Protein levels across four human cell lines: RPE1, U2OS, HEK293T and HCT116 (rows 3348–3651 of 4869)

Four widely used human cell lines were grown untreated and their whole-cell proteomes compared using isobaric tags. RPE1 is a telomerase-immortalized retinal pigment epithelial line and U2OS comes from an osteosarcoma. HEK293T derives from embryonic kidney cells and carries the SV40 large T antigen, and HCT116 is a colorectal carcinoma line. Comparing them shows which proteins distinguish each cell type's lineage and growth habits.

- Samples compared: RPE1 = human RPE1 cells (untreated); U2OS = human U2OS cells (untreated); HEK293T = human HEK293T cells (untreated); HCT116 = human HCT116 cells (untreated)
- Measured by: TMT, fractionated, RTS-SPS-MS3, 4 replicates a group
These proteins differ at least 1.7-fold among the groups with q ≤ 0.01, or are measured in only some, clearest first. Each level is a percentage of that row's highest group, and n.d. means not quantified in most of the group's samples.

gene name	accession	protein	RPE1	U2OS	HEK293T	HCT116
RNF40	O75150	E3 ubiquitin-protein ligase BRE1B	51	54	100	77
INTS7	Q9NVH2	Integrator complex subunit 7	53	58	100	77
SUCLA2	Q9P2R7	Succinate--CoA ligase [ADP-forming] subunit beta, mitochondrial	89	53	100	89
ZC3HC1	Q86WB0	Zinc finger C3HC-type protein 1	75	48	100	86
GRK2	P25098	Beta-adrenergic receptor kinase 1	48	64	75	100
CBX4	O00257	E3 SUMO-protein ligase CBX4	44	50	71	100
RPA1	P27694	Replication protein A 70 kDa DNA-binding subunit	57	53	100	77
CDC42BPB	Q9Y5S2	Serine/threonine-protein kinase MRCK beta	100	65	53	83
BCKDK	O14874	Branched-chain alpha-ketoacid dehydrogenase kinase	72	48	100	72
ADRM1	Q16186	Proteasomal ubiquitin receptor ADRM1	75	100	51	71
DNTTIP1	Q9H147	Deoxynucleotidyltransferase terminal-interacting protein 1	64	100	47	71
GPR180	Q86V85	Integral membrane protein GPR180	59	41	100	42
TSEN2	Q8NCE0	tRNA-splicing endonuclease subunit Sen2	47	50	89	100
CTPS1	P17812	CTP synthase 1	49	100	67	43
VAMP3	Q15836	Vesicle-associated membrane protein 3	100	39	67	73
RPTOR	Q8N122	Regulatory-associated protein of mTOR	50	63	66	100
FKBP15	Q5T1M5	FK506-binding protein 15	100	53	63	55
PRELID1	Q9Y255	PRELI domain-containing protein 1, mitochondrial	49	45	100	59
JMJD1C	Q15652	Probable JmjC domain-containing histone demethylation protein 2C	87	100	50	100
SSRP1	Q08945	FACT complex subunit SSRP1	53	65	93	100
PKN2	Q16513	Serine/threonine-protein kinase N2	53	59	100	58
GTF3C4	Q9UKN8	General transcription factor 3C polypeptide 4	50	87	89	100
NUMB	P49757	Protein numb homolog	79	100	61	49
NSA2	O95478	Ribosome biogenesis protein NSA2 homolog	47	47	67	100
MCCC2	Q9HCC0	Methylcrotonoyl-CoA carboxylase beta chain, mitochondrial	50	62	100	49
BLVRA	P53004	Biliverdin reductase A	79	100	67	48
KCT2	Q8NC54	Keratinocyte-associated transmembrane protein 2	100	93	75	44
TUBA1C	Q9BQE3	Tubulin alpha-1C chain	65	100	34	59
THOC5	Q13769	THO complex subunit 5	51	51	100	59
CBX1	P83916	Chromobox protein homolog 1	49	70	71	100
ABCF3	Q9NUQ8	ATP-binding cassette sub-family F member 3	75	79	49	100
ARHGAP11A	Q6P4F7	Rho GTPase-activating protein 11A	89	99	47	100
NDUFAF1	Q9Y375	Complex I intermediate-associated protein 30, mitochondrial	83	36	100	64
BRD4	O60885	Bromodomain-containing protein 4	77	62	100	48
TRMT13	Q9NUP7	tRNA:m(4)X modification enzyme TRM13 homolog	41	56	100	68
ULK1	O75385	Serine/threonine-protein kinase ULK1	100	47	70	45
SENP8	Q96LD8	Sentrin-specific protease 8	65	45	95	100
TMEM109	Q9BVC6	Voltage-gated monoatomic cation channel TMEM109	98	100	79	46
PAICS	P22234	Bifunctional phosphoribosylaminoimidazole carboxylase/phosphoribosylaminoimidazole succinocarboxamide synthetase	47	91	82	100
SNX9	Q9Y5X1	Sorting nexin-9	100	50	60	86
GIT2	Q14161	ARF GTPase-activating protein GIT2	100	49	51	50
EMG1	Q92979	Ribosomal RNA small subunit methyltransferase NEP1	42	63	55	100
TSN	Q15631	Translin	53	100	59	77
TOR3A	Q9H497	Torsin-3A	62	48	100	48
ILVBL	A1L0T0	2-hydroxyacyl-CoA lyase 2	100	85	51	85
PES1	O00541	Pescadillo homolog	42	80	73	100
DBR1	Q9UK59	Lariat debranching enzyme	52	53	93	100
MAST2	Q6P0Q8	Microtubule-associated serine/threonine-protein kinase 2	97	100	45	68
EEFSEC	P57772	Selenocysteine-specific elongation factor	66	52	100	73
MTMR10	Q9NXD2	Myotubularin-related protein 10	100	55	46	59
AAR2	Q9Y312	Protein AAR2 homolog	50	95	100	75
GOLGA3	Q08378	Golgin subfamily A member 3	100	51	50	64
POFUT1	Q9H488	GDP-fucose protein O-fucosyltransferase 1	100	91	63	40
MCRIP1	C9JLW8	Mapk-regulated corepressor-interacting protein 1	78	100	68	47
PRPF8	Q6P2Q9	Pre-mRNA-processing-splicing factor 8	56	55	100	90
TJAP1	Q5JTD0	Tight junction-associated protein 1	77	100	54	48
KYAT3	Q6YP21	Kynurenine--oxoglutarate transaminase 3	80	50	100	55
OTULIN	Q96BN8	Ubiquitin thioesterase otulin	47	100	56	53
TCOF1	Q13428	Treacle protein	48	76	100	90
ATP11B	Q9Y2G3	Phospholipid-transporting ATPase IF	90	100	49	72
KLHL13	Q9P2N7	Kelch-like protein 13	99	48	100	50
PTMS	P20962	Parathymosin	100	76	32	83
PDCD11	Q14690	Protein RRP5 homolog	51	62	70	100
PDXDC1	Q6P996	Pyridoxal-dependent decarboxylase domain-containing protein 1	100	49	79	90
AFF4	Q9UHB7	AF4/FMR2 family member 4	75	100	91	52
GEMIN4	P57678	Gem-associated protein 4	47	64	100	90
FOXK1	P85037	Forkhead box protein K1	50	100	66	78
TRAPPC4	Q9Y296	Trafficking protein particle complex subunit 4	100	54	93	60
UNK	Q9C0B0	RING finger protein unkempt homolog	55	50	80	100
ARF5	P84085	ADP-ribosylation factor 5	53	47	59	100
GALK1	P51570	Galactokinase	80	100	57	38
CCDC91	Q7Z6B0	Coiled-coil domain-containing protein 91	100	70	66	47
REXO4	Q9GZR2	RNA exonuclease 4	48	62	100	61
PPID	Q08752	Peptidyl-prolyl cis-trans isomerase D	47	69	54	100
PANK1	Q8TE04	Pantothenate kinase 1	47	66	100	73
CD81	P60033	CD81 antigen	100	63	55	37
PDHB	P11177	Pyruvate dehydrogenase E1 component subunit beta, mitochondrial	70	100	66	35
GSS	P48637	Glutathione synthetase	69	100	54	92
CCDC124	Q96CT7	Coiled-coil domain-containing protein 124	52	52	100	80
CCNYL1	Q8N7R7	Cyclin-Y-like protein 1	100	65	49	46
MCC	P23508	Colorectal mutant cancer protein	46	60	46	100
HGS	O14964	Hepatocyte growth factor-regulated tyrosine kinase substrate	100	85	50	79
GLRX5	Q86SX6	Glutaredoxin-related protein 5, mitochondrial	46	100	85	52
YBX3	P16989	Y-box-binding protein 3	49	94	100	88
CTTN	Q14247	Src substrate cortactin	100	61	51	59
GCC1	Q96CN9	GRIP and coiled-coil domain-containing protein 1	83	49	87	100
SH3D19	A0A0U1RQE4	SH3 domain-containing protein 19	100	63	92	47
GINS1	Q14691	DNA replication complex GINS protein PSF1	54	64	100	46
CC2D1A	Q6P1N0	Coiled-coil and C2 domain-containing protein 1A	100	50	92	76
DHX8	Q14562	ATP-dependent RNA helicase DHX8	53	55	100	70
NOL12	Q9UGY1	Nucleolar protein 12	50	67	100	57
PLXNA1	Q9UIW2	Plexin-A1	98	100	82	54
SNX3	O60493	Sorting nexin-3	100	67	23	38
PRPF19	Q9UMS4	Pre-mRNA-processing factor 19	51	68	100	83
LPIN3	Q9BQK8	Phosphatidate phosphatase LPIN3	44	80	94	100
CDKN2AIP	Q9NXV6	CDKN2A-interacting protein	100	56	61	53
NRAS	P01111	GTPase NRas	59	100	49	58
DDX54	Q8TDD1	ATP-dependent RNA helicase DDX54	49	55	67	100
ALDH4A1	P30038	Delta-1-pyrroline-5-carboxylate dehydrogenase, mitochondrial	76	100	50	51
RB1	P06400	Retinoblastoma-associated protein	100	59	49	81
TCF20	Q9UGU0	Transcription factor 20	49	100	63	75
TRMU	O75648	Mitochondrial tRNA-specific 2-thiouridylase 1	49	100	99	94
HARS2	P49590	Histidine--tRNA ligase, mitochondrial	51	50	50	100
HEBP1	Q9NRV9	Heme-binding protein 1	98	100	39	40
RPGR	Q92834	X-linked retinitis pigmentosa GTPase regulator	46	89	100	77
CRYZ	Q08257	Quinone oxidoreductase	93	100	48	53
ORC1	Q13415	Origin recognition complex subunit 1	51	65	50	100
MYBBP1A	Q9BQG0	Myb-binding protein 1A	55	51	100	75
ANKS1A	Q92625	Ankyrin repeat and SAM domain-containing protein 1A	50	91	100	91
UTP3	Q9NQZ2	Something about silencing protein 10	53	81	74	100
FH	P07954	Fumarate hydratase, mitochondrial	100	91	47	54
DHX30	Q7L2E3	ATP-dependent RNA helicase DHX30	55	60	100	93
FNTA	P49354	Protein farnesyltransferase/geranylgeranyltransferase type-1 subunit alpha	92	48	100	83
TPM3	P06753	Tropomyosin alpha-3 chain	100	89	50	72
FKBP2	P26885	Peptidyl-prolyl cis-trans isomerase FKBP2	76	100	36	54
UTP15	Q8TED0	U3 small nucleolar RNA-associated protein 15 homolog	53	80	78	100
DAG1	Q14118	Dystroglycan 1	100	86	51	58
EEF1D	P29692	Elongation factor 1-delta	70	100	51	70
CARS1	P49589	Cysteine--tRNA ligase, cytoplasmic	61	91	54	100
CEP350	Q5VT06	Centrosome-associated protein 350	60	57	100	52
STK33	Q9BYT3	Serine/threonine-protein kinase 33	100	48	50	49
AP3M2	P53677	AP-3 complex subunit mu-2	97	46	78	100
PRXL2C	Q7RTV5	Peroxiredoxin-like 2C	100	55	45	66
POMGNT1	Q8WZA1	Protein O-linked-mannose beta-1,2-N-acetylglucosaminyltransferase 1	100	61	43	58
URB2	Q14146	Unhealthy ribosome biogenesis protein 2 homolog	45	69	92	100
ABRACL	Q9P1F3	Costars family protein ABRACL	100	32	65	82
ARHGDIA	P52565	Rho GDP-dissociation inhibitor 1	95	100	45	64
TRUB1	Q8WWH5	Pseudouridylate synthase TRUB1	89	45	67	100
TAF6L	Q9Y6J9	TAF6-like RNA polymerase II p300/CBP-associated factor-associated factor 65 kDa subunit 6L	45	62	100	58
RSL24D1	Q9UHA3	Probable ribosome biogenesis protein RLP24	48	52	64	100
SRC	P12931	Proto-oncogene tyrosine-protein kinase Src	87	72	49	100
FKRP	Q9H9S5	Ribitol 5-phosphate transferase FKRP	100	58	63	41
MFSD5	Q6N075	Molybdate-anion transporter	100	55	47	62
CCDC59	Q9P031	Thyroid transcription factor 1-associated protein 26	41	48	54	100
PREP	P48147	Prolyl endopeptidase	57	54	62	100
EGLN1	Q9GZT9	Egl nine homolog 1	66	52	100	62
TEDC1	Q86SX3	Tubulin epsilon and delta complex protein 1	40	41	78	100
NSD1	Q96L73	Histone-lysine N-methyltransferase, H3 lysine-36 specific	49	66	100	64
RCC1	P18754	Regulator of chromosome condensation	45	79	100	95
ULK3	Q6PHR2	Serine/threonine-protein kinase ULK3	43	41	100	70
RNF149	Q8NC42	E3 ubiquitin-protein ligase RNF149	78	62	44	100
EFTUD2	Q15029	116 kDa U5 small nuclear ribonucleoprotein component	54	62	100	80
OGFRL1	Q5TC84	Opioid growth factor receptor-like protein 1	93	100	56	48
POGLUT1	Q8NBL1	Protein O-glucosyltransferase 1	100	57	54	78
ZFPL1	O95159	Zinc finger protein-like 1	72	100	25	39
CCNI	Q14094	Cyclin-I	100	66	42	51
STK38	Q15208	Serine/threonine-protein kinase 38	100	95	60	53
SURF6	O75683	Surfeit locus protein 6	49	69	77	100
GPX4	P36969	Phospholipid hydroperoxide glutathione peroxidase GPX4	100	66	41	49
PTOV1	Q86YD1	Prostate tumor-overexpressed gene 1 protein	46	80	100	79
TNFAIP1	Q13829	BTB/POZ domain-containing adapter for CUL3-mediated RhoA degradation protein 2	84	100	41	60
DNAJB14	Q8TBM8	DnaJ homolog subfamily B member 14	72	77	51	100
RCE1	Q9Y256	CAAX prenyl protease 2	37	69	59	100
THOC1	Q96FV9	THO complex subunit 1	54	50	100	53
DHX37	Q8IY37	Probable ATP-dependent RNA helicase DHX37	51	59	90	100
NMT2	O60551	Glycylpeptide N-tetradecanoyltransferase 2	100	68	53	56
CRBN	Q96SW2	Protein cereblon	65	45	100	54
ACBD5	Q5T8D3	Acyl-CoA-binding domain-containing protein 5	100	73	50	76
TSFM	P43897	Elongation factor Ts, mitochondrial	54	67	100	81
KMT2D	O14686	Histone-lysine N-methyltransferase 2D	76	84	100	49
SASH1	O94885	SAM and SH3 domain-containing protein 1	100	54	43	60
RALGPS2	Q86X27	Ras-specific guanine nucleotide-releasing factor RalGPS2	84	55	100	45
TSR2	Q969E8	Pre-rRNA-processing protein TSR2 homolog	54	58	100	43
TIMM44	O43615	Mitochondrial import inner membrane translocase subunit TIM44	54	83	88	100
U2SURP	O15042	U2 snRNP-associated SURP motif-containing protein	56	57	100	98
MAGI3	Q5TCQ9	Membrane-associated guanylate kinase, WW and PDZ domain-containing protein 3	51	81	100	49
MMTAG2	Q9BU76	Multiple myeloma tumor-associated protein 2	42	47	100	54
HSPA5	P11021	Endoplasmic reticulum chaperone BiP	100	76	48	84
AHCY	P23526	Adenosylhomocysteinase	50	100	68	98
TMEM63A	O94886	Mechanosensitive cation channel TMEM63A	100	59	42	36
DEPDC1B	Q8WUY9	DEP domain-containing protein 1B	40	78	100	85
CARD19	Q96LW7	Caspase recruitment domain-containing protein 19	100	74	44	66
KIF5B	P33176	Kinesin-1 heavy chain	100	82	54	80
XRN1	Q8IZH2	5'-3' exoribonuclease 1	100	54	89	73
PMM2	O15305	Phosphomannomutase 2	100	91	43	59
EPHB4	P54760	Ephrin type-B receptor 4	78	100	48	66
PMVK	Q15126	Phosphomevalonate kinase	96	60	100	44
YWHAB	P31946	14-3-3 protein beta/alpha	64	100	51	58
PDHA1	P08559	Pyruvate dehydrogenase E1 component subunit alpha, somatic form, mitochondrial	56	72	100	49
NAA25	Q14CX7	N-alpha-acetyltransferase 25, NatB auxiliary subunit	53	58	91	100
AP4E1	Q9UPM8	AP-4 complex subunit epsilon-1	100	52	71	61
SAFB	Q15424	Scaffold attachment factor B1	54	59	89	100
NFKBIE	O00221	NF-kappa-B inhibitor epsilon	58	100	46	49
SYNJ2BP	P57105	Synaptojanin-2-binding protein	70	100	81	47
MTMR12	Q9C0I1	Myotubularin-related protein 12	88	100	49	52
SCD	O00767	Stearoyl-CoA desaturase	37	45	54	100
ZNG1A	Q9BRT8	Zinc-regulated GTPase metalloprotein activator 1A	63	52	70	100
PTRH2	Q9Y3E5	Peptidyl-tRNA hydrolase 2, mitochondrial	52	100	68	97
SLC26A6	Q9BXS9	Solute carrier family 26 member 6	50	65	100	54
NUBP2	Q9Y5Y2	Cytosolic Fe-S cluster assembly factor NUBP2	96	100	37	56
TNPO2	O14787	Transportin-2	89	49	76	100
PHC1	P78364	Polyhomeotic-like protein 1	45	100	75	46
DCUN1D5	Q9BTE7	DCN1-like protein 5	45	49	100	78
TRIM33	Q9UPN9	E3 ubiquitin-protein ligase TRIM33	54	76	100	95
CCDC22	O60826	Coiled-coil domain-containing protein 22	84	100	88	52
ASXL2	Q76L83	Putative Polycomb group protein ASXL2	63	100	64	49
YES1	P07947	Tyrosine-protein kinase Yes	74	100	48	87
WDR43	Q15061	WD repeat-containing protein 43	44	79	69	100
AHSA1	O95433	Activator of 90 kDa heat shock protein ATPase homolog 1	52	84	72	100
HNRNPH1	G8JLB6	Heterogeneous nuclear ribonucleoprotein H	55	59	100	79
FAM177A1	Q8N128	Protein FAM177A1	100	46	48	56
PRXL2B	Q8TBF2	Prostamide/prostaglandin F synthase	100	53	44	76
GRHPR	Q9UBQ7	Glyoxylate reductase/hydroxypyruvate reductase	76	100	50	44
SPTLC2	O15270	Serine palmitoyltransferase 2	69	54	61	100
SPNS1	Q9H2V7	Protein spinster homolog 1	78	71	100	45
RBM39	Q14498	RNA-binding protein 39	53	78	100	75
RBM33	Q96EV2	RNA-binding protein 33	49	49	100	84
MSH6	P52701	DNA mismatch repair protein Msh6	59	100	74	51
SMG8	Q8ND04	Nonsense-mediated mRNA decay factor SMG8	54	100	53	68
NHERF1	O14745	Na(+)/H(+) exchange regulatory cofactor NHE-RF1	100	66	50	94
PAPSS1	O43252	Bifunctional 3'-phosphoadenosine 5'-phosphosulfate synthase 1	100	61	49	89
BAZ2B	Q9UIF8	Bromodomain adjacent to zinc finger domain protein 2B	100	89	47	60
AFF1	P51825	AF4/FMR2 family member 1	45	84	100	97
CDYL	Q9Y232	Chromodomain Y-like protein	53	67	71	100
H1-10	Q92522	Histone H1.10	37	100	52	43
SEPHS1	P49903	Selenide, water dikinase 1	76	100	63	43
LMAN1	P49257	Protein ERGIC-53	85	100	62	52
CEP55	Q53EZ4	Centrosomal protein of 55 kDa	100	64	60	55
ORC2	Q13416	Origin recognition complex subunit 2	50	60	100	87
ELP3	Q9H9T3	Elongator complex protein 3	56	71	54	100
WNK1	Q9H4A3	Serine/threonine-protein kinase WNK1	86	100	92	53
MYO9A	B2RTY4	Unconventional myosin-IXa	100	64	76	52
SSH2	Q76I76	Protein phosphatase Slingshot homolog 2	100	69	36	77
METTL18	O95568	Histidine protein methyltransferase 1 homolog	41	54	100	73
SCO1	O75880	Protein SCO1 homolog, mitochondrial	49	49	100	76
PIGA	P37287	Phosphatidylinositol N-acetylglucosaminyltransferase subunit A	43	35	100	42
URB1	O60287	Nucleolar pre-ribosomal-associated protein 1	51	68	93	100
ARHGEF6	Q15052	Rho guanine nucleotide exchange factor 6	100	52	44	68
WWC1	Q8IX03	Protein KIBRA	83	98	48	100
PAFAH2	Q99487	Platelet-activating factor acetylhydrolase 2, cytoplasmic	50	92	73	100
PLD2	O14939	Phospholipase D2	62	58	45	100
KDM3A	Q9Y4C1	Lysine-specific demethylase 3A	51	52	100	87
CTDP1	Q9Y5B0	RNA polymerase II subunit A C-terminal domain phosphatase	56	86	56	100
NBAS	A2RRP1	NBAS subunit of NRZ tethering complex	100	61	55	65
PPP1R3D	O95685	Protein phosphatase 1 regulatory subunit 3D	100	66	63	34
RIOK3	O14730	Serine/threonine-protein kinase RIO3	88	47	100	87
KIF22	Q14807	Kinesin-like protein KIF22	54	65	92	100
PTPMT1	Q8WUK0	Phosphatidylglycerophosphatase and protein-tyrosine phosphatase 1	50	80	74	100
NUP85	Q9BW27	Nuclear pore complex protein Nup85	51	91	73	100
LSG1	Q9H089	Large subunit GTPase 1 homolog	61	81	52	100
HSPA13	P48723	Heat shock 70 kDa protein 13	93	100	63	54
DIP2A	Q14689	Disco-interacting protein 2 homolog A	100	48	78	82
CACNB3	P54284	Voltage-dependent L-type calcium channel subunit beta-3	94	100	47	64
POLR1A	O95602	DNA-directed RNA polymerase I subunit RPA1	52	82	100	84
ERGIC1	Q969X5	Endoplasmic reticulum-Golgi intermediate compartment protein 1	100	79	53	56
HEATR5A	Q86XA9	HEAT repeat-containing protein 5A	85	87	100	53
NOC3L	Q8WTT2	Nucleolar complex protein 3 homolog	54	57	80	100
ATAD5	Q96QE3	ATPase family AAA domain-containing protein 5	51	80	100	45
GINS2	Q9Y248	DNA replication complex GINS protein PSF2	77	100	51	33
MFF	Q9GZY8	Mitochondrial fission factor	100	65	48	49
TP53RK	Q96S44	EKC/KEOPS complex subunit TP53RK	55	97	100	56
HEATR1	Q9H583	HEAT repeat-containing protein 1	46	72	87	100
HPS5	Q9UPZ3	BLOC-2 complex member HPS5	100	52	55	71
WDR4	P57081	tRNA (guanine-N(7)-)-methyltransferase non-catalytic subunit WDR4	54	55	100	72
KIF11	P52732	Kinesin-like protein KIF11	85	98	100	55
IPO13	O94829	Importin-13	100	93	82	52
ITPA	Q9BY32	Inosine triphosphate pyrophosphatase	100	75	56	38
TMEM259	Q4ZIN3	Membralin	93	53	84	100
PPAN	Q9NQ55	Suppressor of SWI4 1 homolog	48	53	94	100
SHMT1	P34896	Serine hydroxymethyltransferase, cytosolic	51	49	64	100
CAND1	Q86VP6	Cullin-associated NEDD8-dissociated protein 1	85	53	100	84
VAMP7	P51809	Vesicle-associated membrane protein 7	60	87	100	52
RBBP5	Q15291	Retinoblastoma-binding protein 5	54	76	95	100
GCC2	Q8IWJ2	GRIP and coiled-coil domain-containing protein 2	64	100	97	56
NUP214	P35658	Nuclear pore complex protein Nup214	97	100	88	54
MYH14	Q7Z406	Myosin-14	100	87	52	87
CNNM4	Q6P4Q7	Metal transporter CNNM4	52	100	88	55
TCTN3	Q6NUS6	Tectonic-3	100	45	67	80
MSH2	P43246	DNA mismatch repair protein Msh2	66	100	97	56
STAT3	P40763	Signal transducer and activator of transcription 3	81	100	74	52
CDK9	P50750	Cyclin-dependent kinase 9	51	70	65	100
GOLGB1	Q14789	Golgin subfamily B member 1	100	84	85	54
PBXIP1	Q96AQ6	Pre-B-cell leukemia transcription factor-interacting protein 1	100	88	43	47
IGSF8	Q969P0	Immunoglobulin superfamily member 8	72	100	85	46
GTF3C1	Q12789	General transcription factor 3C polypeptide 1	55	71	100	84
TBC1D24	Q9ULP9	TBC1 domain family member 24	51	90	57	100
NAF1	Q96HR8	H/ACA ribonucleoprotein complex non-core subunit NAF1	47	49	100	77
CAMKMT	Q7Z624	Calmodulin-lysine N-methyltransferase	39	58	100	64
TMEM30A	Q9NV96	Cell cycle control protein 50A	100	99	44	51
FAM91A1	Q658Y4	Protein FAM91A1	54	100	41	64
ASCC2	Q9H1I8	Activating signal cointegrator 1 complex subunit 2	89	46	93	100
TPRG1L	Q5T0D9	Tumor protein p63-regulated gene 1-like protein	100	53	50	90
EXOC2	Q96KP1	Exocyst complex component 2	100	61	85	55
DCLRE1C	Q96SD1	Protein artemis	57	100	48	77
URGCP	Q8TCY9	Up-regulator of cell proliferation	93	52	87	100
BRWD3	Q6RI45	Bromodomain and WD repeat-containing protein 3	37	68	100	43
FHIP2B	Q86V87	FHF complex subunit HOOK-interacting protein 2B	100	88	52	96
MAIP1	Q8WWC4	m-AAA protease-interacting protein 1, mitochondrial	53	89	66	100
RNH1	P13489	Ribonuclease inhibitor	100	70	39	59
AP2B1	P63010	AP-2 complex subunit beta	100	79	55	65
STK38L	Q9Y2H1	Serine/threonine-protein kinase 38-like	54	51	100	82
GTF3C3	Q9Y5Q9	General transcription factor 3C polypeptide 3	52	78	100	84
ECD	O95905	Protein ecdysoneless homolog	85	67	100	53
MARK3	P27448	MAP/microtubule affinity-regulating kinase 3	98	52	100	80
MON2	Q7Z3U7	Protein MON2 homolog	94	71	100	55
PEX11B	O96011	Peroxisomal membrane protein 11B	100	74	56	51
CLPTM1	O96005	Putative lipid scramblase CLPTM1	100	76	48	72
GCDH	Q92947	Glutaryl-CoA dehydrogenase, mitochondrial	53	54	100	54
HACE1	Q8IYU2	E3 ubiquitin-protein ligase HACE1	100	45	82	54
PRKAG1	P54619	5'-AMP-activated protein kinase subunit gamma-1	57	100	76	53
MPZL1	O95297	Myelin protein zero-like protein 1	100	68	51	70
MTIF2	P46199	Translation initiation factor IF-2, mitochondrial	55	73	94	100
INTS4	Q96HW7	Integrator complex subunit 4	52	62	73	100
BRD1	O95696	Bromodomain-containing protein 1	53	81	93	100